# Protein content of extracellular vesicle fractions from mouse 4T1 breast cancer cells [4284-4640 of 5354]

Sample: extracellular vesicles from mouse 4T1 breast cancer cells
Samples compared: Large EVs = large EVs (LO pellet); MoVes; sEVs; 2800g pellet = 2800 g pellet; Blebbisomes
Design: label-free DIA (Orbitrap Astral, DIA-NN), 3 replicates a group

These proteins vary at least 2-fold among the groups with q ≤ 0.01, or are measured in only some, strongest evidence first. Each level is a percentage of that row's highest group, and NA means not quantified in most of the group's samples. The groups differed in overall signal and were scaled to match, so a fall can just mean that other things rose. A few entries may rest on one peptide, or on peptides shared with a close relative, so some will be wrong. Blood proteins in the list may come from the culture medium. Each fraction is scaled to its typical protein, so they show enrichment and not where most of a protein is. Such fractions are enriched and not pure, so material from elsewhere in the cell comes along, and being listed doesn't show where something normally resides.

symbol	name	Large EVs	MoVes	sEVs	2800g pellet	Blebbisomes
Use1	Vesicle transport protein USE1	31	100	14	63	25
Vps13c	Intermembrane lipid transfer protein VPS13C	82	33	55	100	66
Elp5	Elongator complex protein 5	100	NA	39	80	28
Tfap2a	Transcription factor AP-2-alpha	29	NA	100	39	NA
Prim2	DNA primase large subunit	75	NA	100	96	38
Acbd3	Golgi resident protein GCP60	100	NA	36	72	40
Dbnl	Drebrin-like protein	100	41	49	52	89
Selenok	Selenoprotein K	36	NA	NA	100	100
Med12	Mediator of RNA polymerase II transcription subunit 12	23	NA	100	NA	56
Dapk2	Death-associated protein kinase 2	35	NA	100	NA	NA
Akt3	RAC-gamma serine/threonine-protein kinase	100	27	71	25	51
Rbx1	E3 ubiquitin-protein ligase RBX1	20	NA	74	NA	100
Guk1	Guanylate kinase	77	100	78	21	96
Eif4a2	Eukaryotic initiation factor 4A-II	100	30	98	48	79
Gmip	GEM-interacting protein	100	NA	28	89	58
Syt7	Synaptotagmin-7	17	NA	100	24	28
Ca9	Carbonic anhydrase 9	92	37	79	100	41
Dido1	Death-inducer obliterator 1	70	NA	100	27	NA
Kctd9	BTB/POZ domain-containing protein KCTD9	36	22	58	NA	100
Ppm1l	Protein phosphatase 1L	33	77	72	100	35
Arhgap22	Rho GTPase-activating protein 22	38	NA	100	19	33
Swi5	DNA repair protein SWI5 homolog	99	NA	100	33	69
Smyd2	N-lysine methyltransferase SMYD2	90	NA	100	21	100
Magoh	Protein mago nashi homolog	72	35	89	66	100
Plekhf2	Pleckstrin homology domain-containing family F member 2	62	43	100	32	44
Ppie	Peptidyl-prolyl cis-trans isomerase E	61	NA	100	60	36
Trpv4	Transient receptor potential cation channel subfamily V member 4	100	78	52	48	90
Ndrg3	Protein NDRG3	100	NA	30	71	59
Atp23	Mitochondrial inner membrane protease ATP23 homolog	26	100	NA	31	56
Retreg1	Reticulophagy regulator 1	40	92	20	71	100
Uhrf1	E3 ubiquitin-protein ligase UHRF1	42	NA	100	29	79
Heatr5b	HEAT repeat-containing protein 5B	100	28	58	72	58
Decr2	Peroxisomal 2,4-dienoyl-CoA reductase [(3E)-enoyl-CoA-producing]	43	67	NA	73	100
Clcn5	H(+)/Cl(-) exchange transporter 5	46	100	36	67	70
Dennd2d	DENN domain-containing protein 2D	100	39	73	43	42
Cyb5d2	Neuferricin	41	60	NA	100	29
Cfap20	Cilia- and flagella-associated protein 20	99	37	58	100	64
Elp4	Elongator complex protein 4	100	NA	41	79	37
Sh3glb2	Endophilin-B2	54	33	36	31	100
Lrrc8b	Volume-regulated anion channel subunit LRRC8B	47	100	20	75	44
Smndc1	Survival of motor neuron-related-splicing factor 30	100	NA	NA	35	20
Cobll1	Cordon-bleu protein-like 1	100	35	89	45	85
Washc4	WASH complex subunit 4	97	42	55	57	100
Lztr1	Leucine-zipper-like transcriptional regulator 1	85	NA	100	13	88
Uri1	Unconventional prefoldin RPB5 interactor	80	NA	32	100	48
Pus3	tRNA pseudouridine(38/39) synthase	100	38	37	88	39
Dpcd	Protein DPCD	100	22	32	40	32
Chmp1b2	Charged multivesicular body protein 1B2	32	NA	100	NA	NA
Pes1	Pescadillo homolog	34	NA	100	83	62
Traf1	TNF receptor-associated factor 1	77	NA	74	36	100
Snap47	Synaptosomal-associated protein 47	59	36	100	29	67
Gtpbp2	GTP-binding protein 2	76	NA	100	19	53
Gbp6	Guanylate-binding protein 6	49	NA	26	46	100
Kifap3	Kinesin-associated protein 3	100	31	72	52	57
Slk	STE20-like serine/threonine-protein kinase	100	60	61	66	49
H1-6	Histone H1t	NA	NA	100	23	NA
Ergic2	Endoplasmic reticulum-Golgi intermediate compartment protein 2	36	83	34	100	44
Ddx42	ATP-dependent RNA helicase DDX42	100	40	43	64	71
Rnf128	E3 ubiquitin-protein ligase RNF128	40	100	65	64	41
Trit1	tRNA dimethylallyltransferase	24	100	NA	NA	81
Ppwd1	Peptidylprolyl isomerase domain and WD repeat-containing protein 1	80	NA	100	42	39
Scyl1	N-terminal kinase-like protein	100	25	65	20	80
Fez2	Fasciculation and elongation protein zeta-2	100	20	45	66	54
Cops7a	COP9 signalosome complex subunit 7a	92	28	59	100	45
Lancl2	LanC-like protein 2	65	NA	100	59	38
Sae1	SUMO-activating enzyme subunit 1	100	NA	98	50	40
Prrc2a	Protein PRRC2A	100	NA	28	90	45
U2af1	Splicing factor U2AF 35 kDa subunit	90	42	100	43	33
Crlf2	Cytokine receptor-like factor 2	37	77	65	25	100
Rpp38	Ribonuclease P protein subunit p38	38	100	35	40	31
Prkar1a	cAMP-dependent protein kinase type I-alpha regulatory subunit	95	49	63	41	100
Slc12a6	Solute carrier family 12 member 6	39	100	32	42	56
Hbs1l	HBS1-like protein	100	NA	61	32	73
Rmdn3	Regulator of microtubule dynamics protein 3	43	NA	17	100	16
Snx12	Sorting nexin-12	82	44	69	35	100
Wnt10a	Protein Wnt-10a	22	100	88	35	20
Usp4	Ubiquitin carboxyl-terminal hydrolase 4	96	24	100	32	58
Ube2q1	Ubiquitin-conjugating enzyme E2 Q1	100	NA	70	41	92
Pof1b	Protein POF1B	20	100	NA	16	34
Mospd2	Motile sperm domain-containing protein 2	93	38	40	100	76
Plaur	Urokinase plasminogen activator surface receptor	48	57	100	54	18
Osbpl5	Oxysterol-binding protein-related protein 5	84	NA	21	53	100
Slc35a3	UDP-N-acetylglucosamine transporter	30	80	NA	100	48
Tpst1	Protein-tyrosine sulfotransferase 1	27	99	100	57	48
Slc4a11	Solute carrier family 4 member 11	99	67	49	100	43
Anapc2	Anaphase-promoting complex subunit 2	46	19	100	48	52
Bccip	BRCA2 and CDKN1A-interacting protein	59	NA	100	30	61
Pald1	Paladin	86	63	100	52	33
Mmp10	Stromelysin-2	27	85	100	52	40
Map2k4	Dual specificity mitogen-activated protein kinase kinase 4	100	NA	77	39	71
Mycbp2	E3 ubiquitin-protein ligase MYCBP2	51	NA	100	37	46
Eif2a	Eukaryotic translation initiation factor 2A	100	44	73	68	74
Eed	Polycomb protein EED	59	NA	100	28	42
Sipa1l3	Signal-induced proliferation-associated 1-like protein 3	87	59	79	32	100
Gcc2	GRIP and coiled-coil domain-containing protein 2	36	100	17	20	38
Brix1	Ribosome biogenesis protein BRX1 homolog	60	NA	100	61	29
Rnaseh2b	Ribonuclease H2 subunit B	100	NA	80	73	20
S100a6	Protein S100-A6	100	31	27	95	35
Camk2g	Calcium/calmodulin-dependent protein kinase type II subunit gamma	100	68	77	53	42
Hdac2	Histone deacetylase 2	60	NA	100	29	30
Arf2	ADP-ribosylation factor 2	66	47	92	37	100
Pex13	Peroxisomal membrane protein PEX13	27	40	NA	84	100
Rtl9	Retrotransposon Gag-like protein 9	15	100	NA	NA	NA
Arhgef10l	Rho guanine nucleotide exchange factor 10-like protein	100	36	42	44	58
Cmtm3	CKLF-like MARVEL transmembrane domain-containing protein 3	16	NA	35	100	NA
Ptpn3	Tyrosine-protein phosphatase non-receptor type 3	48	NA	100	23	39
Ncbp3	Nuclear cap-binding protein subunit 3	100	NA	95	58	22
Parp16	Protein mono-ADP-ribosyltransferase PARP16	65	NA	29	100	73
Ammecr1	Nuclear protein AMMECR1	22	80	100	NA	68
Nucks1	Nuclear ubiquitous casein and cyclin-dependent kinase substrate 1	100	NA	31	96	NA
Sema7a	Semaphorin-7A	23	100	40	21	34
Edf1	Endothelial differentiation-related factor 1	82	18	70	65	100
Kif3b	Kinesin-like protein KIF3B	100	NA	61	43	44
Tpr	Nucleoprotein TPR	90	29	56	100	40
Ppp2r1b	Serine/threonine-protein phosphatase 2A 65 kDa regulatory subunit A beta isoform	79	26	68	36	100
Zcchc10	Zinc finger CCHC domain-containing protein 10	NA	NA	100	25	49
Hspb1	Heat shock protein beta-1	21	NA	100	22	NA
Srpra	Signal recognition particle receptor subunit alpha	99	100	40	47	79
Dhrs3	Short-chain dehydrogenase/reductase 3	37	NA	NA	100	NA
Tatdn1	Deoxyribonuclease TATDN1	51	100	69	36	48
Atp6ap2	Renin receptor	64	100	59	84	46
Acvr2a	Activin receptor type-2A	24	59	100	NA	46
Enpp5	Ectonucleotide pyrophosphatase/phosphodiesterase family member 5	33	100	33	76	44
Gnb1	Guanine nucleotide-binding protein G(I)/G(S)/G(T) subunit beta-1	51	96	100	65	45
Rbm12	RNA-binding protein 12	100	NA	63	56	47
Inpp4a	Inositol polyphosphate-4-phosphatase type I A	20	100	NA	52	NA
Nfyb	Nuclear transcription factor Y subunit beta	82	NA	100	87	31
Arfip1	Arfaptin-1	95	35	65	78	100
Aox1	Aldehyde oxidase 1	48	NA	100	27	NA
Bcl10	B-cell lymphoma/leukemia 10	42	39	29	29	100
Cetn2	Centrin-2	69	NA	23	100	23
Acy3	N-acyl-aromatic-L-amino acid amidohydrolase (carboxylate-forming)	100	NA	25	79	NA
Sspn	Sarcospan	31	100	75	36	30
Ranbp2	E3 SUMO-protein ligase RanBP2	100	NA	74	67	50
Ublcp1	Ubiquitin-like domain-containing CTD phosphatase 1	75	44	38	57	100
Rab28	Ras-related protein Rab-28	100	NA	93	30	41
Rab27a	Ras-related protein Rab-27A	44	100	39	33	60
Ppm1b	Protein phosphatase 1B	100	NA	49	99	42
Rufy2	RUN and FYVE domain-containing protein 2	56	NA	24	31	100
Exoc8	Exocyst complex component 8	100	NA	40	61	81
Mybpc3	Myosin-binding protein C, cardiac-type	NA	NA	100	NA	25
Map7d1	MAP7 domain-containing protein 1	80	NA	30	100	42
Ajuba	LIM domain-containing protein ajuba	26	NA	100	NA	41
Ctnnbl1	Beta-catenin-like protein 1	28	100	24	26	22
Ufm1	Ubiquitin-fold modifier 1	56	82	66	30	100
Usp8	Ubiquitin carboxyl-terminal hydrolase 8	47	42	100	34	36
Washc2	WASH complex subunit 2	100	31	88	95	92
Tmprss11b	Transmembrane protease serine 11B-like protein	24	NA	100	NA	NA
Phldb2	Pleckstrin homology-like domain family B member 2	32	39	100	22	76
Pld2	Phospholipase D2	100	48	79	43	94
Ints3	Integrator complex subunit 3	52	NA	100	31	33
Actrt2	Actin-related protein T2	35	100	54	34	50
Rprd1b	Regulation of nuclear pre-mRNA domain-containing protein 1B	100	28	40	75	34
Rffl	E3 ubiquitin-protein ligase rififylin	22	NA	100	29	NA
Gtf2f2	General transcription factor IIF subunit 2	100	19	81	81	84
Cog5	Conserved oligomeric Golgi complex subunit 5	100	NA	92	75	36
Utp4	U3 small nucleolar RNA-associated protein 4 homolog	44	NA	100	45	40
U2surp	U2 snRNP-associated SURP motif-containing protein	73	NA	100	67	42
Irf2bpl	Probable E3 ubiquitin-protein ligase IRF2BPL	100	NA	60	77	33
Kyat1	Kynurenine--oxoglutarate transaminase 1	97	75	24	100	36
Psmd9	26S proteasome non-ATPase regulatory subunit 9	100	47	89	83	94
Lgals9	Galectin-9	68	99	100	38	38
Polr2g	DNA-directed RNA polymerase II subunit RPB7	92	50	32	80	100
Gstp1	Glutathione S-transferase P 1	100	49	57	72	53
Cdca8	Borealin	51	27	27	51	100
Fam98b	Protein FAM98B	100	39	99	73	75
Bcar3	Breast cancer anti-estrogen resistance protein 3 homolog	27	NA	47	NA	100
Gdf11	Growth/differentiation factor 11	28	NA	100	NA	NA
Aktip	AKT-interacting protein	100	NA	33	80	73
Yipf3	Protein YIPF3	48	NA	35	100	53
Spn	Leukosialin	57	NA	100	29	24
Apbb1ip	Amyloid beta A4 precursor protein-binding family B member 1-interacting protein	89	81	99	44	100
Ncdn	Neurochondrin	70	63	63	26	100
Suz12	Polycomb protein Suz12	28	NA	100	25	NA
Ctbp2	C-terminal-binding protein 2	79	24	100	53	37
Metap1	Methionine aminopeptidase 1	87	46	100	40	99
Vps53	Vacuolar protein sorting-associated protein 53 homolog	100	21	54	64	91
Diaph2	Protein diaphanous homolog 2	100	22	51	61	83
Gsdme	Gasdermin-E	100	32	69	71	100
Ric8a	Chaperone Ric-8A	100	27	78	33	84
Ralgapa1	Ral GTPase-activating protein subunit alpha-1	93	43	29	64	100
F10	Coagulation factor X	46	23	100	43	35
Smarca4	SWI/SNF-related matrix-associated actin-dependent regulator of chromatin subfamily A member 4	41	NA	100	39	58
Gstm3	Glutathione S-transferase Mu 3	100	NA	NA	NA	27
Stag2	Cohesin subunit SA-2	70	NA	45	100	36
Aifm2	Ferroptosis suppressor protein 1	100	39	88	51	77
Elp6	Elongator complex protein 6	100	NA	35	68	69
Ptpn2	Tyrosine-protein phosphatase non-receptor type 2	89	NA	100	20	45
Urb1	Nucleolar pre-ribosomal-associated protein 1	49	NA	95	22	100
Gss	Glutathione synthetase	87	100	36	79	74
Pcyt1b	Choline-phosphate cytidylyltransferase B	72	45	40	100	43
Acta2	Actin, aortic smooth muscle	25	36	100	17	61
Ctu2	Cytoplasmic tRNA 2-thiolation protein 2	100	24	61	59	81
Parp2	Poly [ADP-ribose] polymerase 2	32	NA	100	31	NA
Tbc1d8b	TBC1 domain family member 8B	100	NA	73	24	63
Daglb	Diacylglycerol lipase-beta	45	100	37	89	65
Dctd	Deoxycytidylate deaminase	75	33	39	47	100
Ints5	Integrator complex subunit 5	26	NA	100	24	26
Nop56	Nucleolar protein 56	64	53	100	55	49
Tmem68	DGAT1/2-independent enzyme synthesizing storage lipids	24	100	NA	84	86
Pawr	PRKC apoptosis WT1 regulator protein	75	100	35	70	62
Gfod1	Glucose-fructose oxidoreductase domain-containing protein 1	100	NA	31	75	50
Vcpip1	Deubiquitinating protein VCPIP1	100	NA	74	33	69
Tmem161a	Transmembrane protein 161A	31	55	NA	35	100
Ndrg2	Protein NDRG2	36	NA	100	NA	NA
Prp4k	Serine/threonine-protein kinase PRP4 homolog	53	NA	100	34	34
Ttc1	Tetratricopeptide repeat protein 1	64	28	31	100	45
Ago1	Protein argonaute-1	66	30	41	100	41
Pdpk1	3-phosphoinositide-dependent protein kinase 1	100	41	92	47	67
Sult1b1	Sulfotransferase 1B1	30	NA	100	NA	NA
Clk4	Dual specificity protein kinase CLK4	27	NA	100	NA	NA
Rp2	Protein XRP2	84	59	100	65	39
Atp8b2	Phospholipid-transporting ATPase ID	36	64	100	29	41
Fancd2	Fanconi anemia group D2 protein homolog	NA	NA	24	NA	100
Vps45	Vacuolar protein sorting-associated protein 45	100	31	37	82	82
Tbc1d10b	TBC1 domain family member 10B	74	45	100	40	48
Hdhd2	Haloacid dehalogenase-like hydrolase domain-containing protein 2	79	98	34	100	55
Gfus	GDP-L-fucose synthase	100	40	88	47	45
Snx4	Sorting nexin-4	89	35	46	32	100
Atm	Serine-protein kinase ATM	37	NA	100	37	37
Afg2b	ATPase family gene 2 protein homolog B	100	NA	45	29	64
Pex11g	Peroxisomal membrane protein 11C	32	NA	NA	100	27
Fam83h	Protein FAM83H	58	NA	50	28	100
Frem1	FRAS1-related extracellular matrix protein 1	100	27	97	NA	NA
Smg8	Nonsense-mediated mRNA decay factor SMG8	100	33	60	85	61
Aqr	RNA helicase aquarius	42	NA	100	42	65
Emp2	Epithelial membrane protein 2	40	100	23	23	19
Telo2	Telomere length regulation protein TEL2 homolog	75	NA	100	22	96
Med9	Mediator of RNA polymerase II transcription subunit 9	46	NA	100	73	22
Mrpl57	Large ribosomal subunit protein mL63	NA	100	NA	30	71
Acss2	Acetyl-coenzyme A synthetase, cytoplasmic	68	29	100	40	51
Prex1	Phosphatidylinositol 3,4,5-trisphosphate-dependent Rac exchanger 1 protein	100	NA	56	30	21
Ubash3b	Ubiquitin-associated and SH3 domain-containing protein B	36	48	100	33	72
Ankrd17	Ankyrin repeat domain-containing protein 17	82	31	56	100	69
Inpp5a	Inositol polyphosphate-5-phosphatase A	56	100	96	43	62
Pan3	PAN2-PAN3 deadenylation complex subunit Pan3	85	NA	100	26	44
Ifi44	Interferon-induced protein 44	100	NA	44	23	NA
Dnaaf10	Dynein axonemal assembly factor 10	94	54	32	100	33
Aurka	Aurora kinase A	33	24	100	NA	41
Kank2	KN motif and ankyrin repeat domain-containing protein 2	56	44	100	23	60
Vmp1	Vacuole membrane protein 1	36	64	NA	100	48
Wdr75	WD repeat-containing protein 75	32	46	100	40	30
Thrap3	Thyroid hormone receptor-associated protein 3	92	NA	100	84	35
Puf60	Poly(U)-binding-splicing factor PUF60	100	40	48	74	61
Chml	Rab proteins geranylgeranyltransferase component A 2	91	22	71	61	100
Cpn1	Carboxypeptidase N catalytic chain	27	NA	100	NA	NA
Utp23	rRNA-processing protein UTP23 homolog	27	NA	100	37	31
Map7	Ensconsin	58	100	34	54	42
Ipo8	Importin-8	82	NA	55	37	100
Lpcat2	Lysophosphatidylcholine acyltransferase 2	52	NA	29	89	100
Tecpr1	Tectonin beta-propeller repeat-containing protein 1	100	40	34	93	33
Kif20a	Kinesin-like protein KIF20A	46	69	40	NA	100
Homer3	Homer protein homolog 3	29	NA	69	NA	100
Smpd4	Sphingomyelin phosphodiesterase 4	100	18	58	100	100
Stat6	Signal transducer and transcription activator 6	100	42	72	43	64
Ap1b1	AP-1 complex subunit beta-1	85	100	46	87	70
Atg4b	Cysteine protease ATG4B	58	32	100	25	66
Ep400	E1A-binding protein p400	25	NA	100	NA	37
Nme7	Nucleoside diphosphate kinase homolog 7	77	40	100	20	71
Plekho1	Pleckstrin homology domain-containing family O member 1	9	NA	67	NA	100
Mettl16	RNA N(6)-adenosine-methyltransferase METTL16	41	NA	31	NA	100
Sh3yl1	SH3 domain-containing YSC84-like protein 1	65	NA	100	39	30
Bcr	Breakpoint cluster region protein	57	47	100	29	50
Rtp4	Receptor-transporting protein 4	87	NA	100	40	NA
Tbcd	Tubulin-specific chaperone D	100	36	93	60	83
Pank2	Pantothenate kinase 2, mitochondrial	100	NA	58	34	78
Hebp2	Heme-binding protein 2	87	100	50	45	21
Slc36a1	Proton-coupled amino acid transporter 1	22	100	30	49	22
Marveld2	MARVEL domain-containing protein 2	39	48	100	33	39
Mndal	Myeloid cell nuclear differentiation antigen-like protein	30	100	30	74	NA
Fgd1	FYVE, RhoGEF and PH domain-containing protein 1	33	NA	NA	NA	100
Coro7	Coronin-7	100	47	72	40	41
Neurl4	Neuralized-like protein 4	33	NA	100	NA	48
Prim1	DNA primase small subunit	65	NA	100	60	45
Pank1	Pantothenate kinase 1	99	NA	100	33	82
Lamtor4	Ragulator complex protein LAMTOR4	33	57	52	100	54
Kct2	Keratinocyte-associated transmembrane protein 2	35	92	71	100	76
Pten	Phosphatidylinositol 3,4,5-trisphosphate 3-phosphatase and dual-specificity protein phosphatase PTEN	61	NA	59	22	100
Psd3	PH and SEC7 domain-containing protein 3	18	NA	100	48	NA
Ghr	Growth hormone receptor	NA	NA	23	NA	100
Clta	Clathrin light chain A	100	32	80	100	70
Gtf2b	Transcription initiation factor IIB	68	NA	100	36	47
Nup88	Nuclear pore complex protein Nup88	84	33	100	42	61
Cab39l	Calcium-binding protein 39-like	53	100	47	34	43
Irf3	Interferon regulatory factor 3	100	61	99	37	87
Tubgcp4	Gamma-tubulin complex component 4	54	NA	100	81	44
Inpp5f	Phosphatidylinositide phosphatase SAC2	100	NA	71	29	86
Rnf139	E3 ubiquitin-protein ligase RNF139	23	73	NA	100	39
Naa30	N-alpha-acetyltransferase 30	100	NA	47	58	45
Pex16	Peroxisomal membrane protein PEX16	31	75	NA	100	77
L3hypdh	Trans-L-3-hydroxyproline dehydratase	95	NA	100	43	34
Snx8	Sorting nexin-8	47	NA	28	35	100
Sipa1l1	Signal-induced proliferation-associated 1-like protein 1	100	NA	48	32	45
Wdfy1	WD repeat and FYVE domain-containing protein 1	76	33	100	37	85
Spry4	Protein sprouty homolog 4	62	NA	100	49	26
Arl13b	ADP-ribosylation factor-like protein 13B	74	34	100	56	50
Nop9	Nucleolar protein 9	46	NA	37	100	NA
Edc3	Enhancer of mRNA-decapping protein 3	100	NA	62	35	49
Prxl2b	Prostamide/prostaglandin F synthase	29	NA	100	29	39
Hal	Histidine ammonia-lyase	17	100	29	30	66
Prkar2b	cAMP-dependent protein kinase type II-beta regulatory subunit	100	NA	70	68	30
Ddx27	Probable ATP-dependent RNA helicase DDX27	65	NA	100	39	68
Ints2	Integrator complex subunit 2	23	NA	100	22	24
Wdr7	WD repeat-containing protein 7	100	NA	66	32	58
Pdzd11	PDZ domain-containing protein 11	55	100	98	29	83
Fam241a	Uncharacterized protein FAM241A	30	38	NA	97	100
Slc25a39	Mitochondrial glutathione transporter SLC25A39	NA	24	NA	NA	100
Stk38l	Serine/threonine-protein kinase 38-like	52	NA	100	NA	41
Alkbh3	Alpha-ketoglutarate-dependent dioxygenase alkB homolog 3	100	NA	52	52	24
Nfyc	Nuclear transcription factor Y subunit gamma	87	NA	100	77	33
Gnpda1	Glucosamine-6-phosphate deaminase 1	73	53	41	100	48
Mbnl2	Muscleblind-like protein 2	100	NA	99	53	44
Ncapd3	Condensin-2 complex subunit D3	31	NA	59	NA	100
Ppp1r18	Phostensin	100	NA	45	44	87
Atp6v1d	V-type proton ATPase subunit D	51	35	27	100	40
Lsm1	U6 snRNA-associated Sm-like protein LSm1	100	27	36	53	62
Med16	Mediator of RNA polymerase II transcription subunit 16	43	NA	100	48	26
Imp3	U3 small nucleolar ribonucleoprotein protein IMP3	34	NA	100	36	36
Dolk	Dolichol kinase	NA	100	NA	38	68
Fhod1	FH1/FH2 domain-containing protein 1	77	34	91	33	100
Ccnd1	G1/S-specific cyclin-D1	31	NA	70	NA	100
Camkk2	Calcium/calmodulin-dependent protein kinase kinase 2	100	NA	78	30	37
Prkra	Interferon-inducible double-stranded RNA-dependent protein kinase activator A	100	NA	34	68	39
Rbbp5	Retinoblastoma-binding protein 5	49	39	100	28	37
Exoc6	Exocyst complex component 6	100	NA	49	79	31
Ptpn22	Tyrosine-protein phosphatase non-receptor type 22	28	NA	100	NA	39
Amigo2	Amphoterin-induced protein 2	NA	NA	100	18	NA
Rnf31	E3 ubiquitin-protein ligase RNF31	81	NA	100	33	61
Inf2	Inverted formin-2	95	28	96	46	100
Trip4	Activating signal cointegrator 1	100	NA	59	20	73
Bub1b	Mitotic checkpoint serine/threonine-protein kinase BUB1 beta	31	NA	27	NA	100
Obi1	ORC ubiquitin ligase 1	100	NA	21	48	47
Ccz1	Vacuolar fusion protein CCZ1 homolog	88	29	100	79	91
Rcbtb2	RCC1 and BTB domain-containing protein 2	100	NA	83	84	49
Tnfrsf1b	Tumor necrosis factor receptor superfamily member 1B	25	100	64	76	60
Rela	Transcription factor p65	100	41	70	38	73
Zdhhc17	Palmitoyltransferase ZDHHC17	42	23	48	100	36
Ift74	Intraflagellar transport protein 74 homolog	100	NA	24	62	NA
Yipf1	Protein YIPF1	58	62	41	100	56
Map4k5	Mitogen-activated protein kinase kinase kinase kinase 5	100	NA	96	36	61
Sik3	Serine/threonine-protein kinase SIK3	86	NA	82	35	100
Apip	Methylthioribulose-1-phosphate dehydratase	100	30	40	80	21
Gpsm2	G-protein-signaling modulator 2	25	33	100	NA	37
Trappc2l	Trafficking protein particle complex subunit 2-like protein	100	NA	44	57	48
Cdk5rap3	CDK5 regulatory subunit-associated protein 3	100	NA	41	100	63
Med17	Mediator of RNA polymerase II transcription subunit 17	36	NA	100	51	41
Adcy3	Adenylate cyclase type 3	48	24	100	21	40
Dph1	2-(3-amino-3-carboxypropyl)histidine synthase subunit 1	100	NA	85	34	77
Rabl3	Rab-like protein 3	56	44	100	67	32
Gmfb	Glia maturation factor beta	100	42	56	75	99
Dctn5	Dynactin subunit 5	91	NA	74	100	42
Adcy6	Adenylate cyclase type 6	59	47	100	30	34
Fmc1	Protein FMC1 homolog	NA	20	NA	21	100
Med13	Mediator of RNA polymerase II transcription subunit 13	26	NA	100	28	32
Nup62	Nuclear pore glycoprotein p62	68	37	60	100	55
Hypk	Huntingtin-interacting protein K	100	NA	24	84	68
Arfgef1	Brefeldin A-inhibited guanine nucleotide-exchange protein 1	100	44	55	62	84